Positive-mode metabolites of CD11b-positive spleen cells from wild-type, Berkeley sickle cell and Hbbth3/+ beta-thalassemia mice

CD11b-positive myeloid cells were magnetically isolated from the spleens of female wild-type C57BL/6 mice and two models of beta-globin disorders. These are Berkeley sickle cell mice, which lack mouse globins and express human hemoglobin, mostly sickle hemoglobin, and Hbbth3/+ mice, which carry a heterozygous deletion of both adult mouse beta-globin genes. Both models have ongoing red cell destruction, so splenic macrophages engulf damaged red cells continuously. Polar metabolites were extracted in methanol, acetonitrile and water and measured by reversed-phase LC-MS in positive ion mode.

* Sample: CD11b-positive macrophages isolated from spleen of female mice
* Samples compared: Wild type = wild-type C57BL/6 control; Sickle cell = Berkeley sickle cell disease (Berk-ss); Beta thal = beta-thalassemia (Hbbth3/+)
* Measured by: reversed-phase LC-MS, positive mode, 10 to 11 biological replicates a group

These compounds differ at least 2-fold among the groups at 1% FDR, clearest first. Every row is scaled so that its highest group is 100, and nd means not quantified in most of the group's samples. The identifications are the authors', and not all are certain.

* CAR 2:0  Wild type = 100, Sickle cell = 16, Beta thal = 15
* CAR 4:0;OH  Wild type = 100, Sickle cell = 16, Beta thal = 20
* Carnitine  Wild type = 100, Sickle cell = 20, Beta thal = 35
* Proline  Wild type = 100, Sickle cell = 29, Beta thal = 42
* Glutamic acid  Wild type = 100, Sickle cell = 34, Beta thal = 40
* Nicotinamide  Wild type = 100, Sickle cell = 41, Beta thal = 38

Free carnitine, acetylcarnitine and a short hydroxyacylcarnitine are all highest in wild-type cells and several-fold lower in both disease models; proline, glutamate and nicotinamide are lower to a lesser degree. The two disease models look alike for these metabolites. CD11b selection captures monocytes, neutrophils and other myeloid cells as well as macrophages, and the spleen's cell make-up shifts in these anemias, so part of the difference may reflect which cells were collected.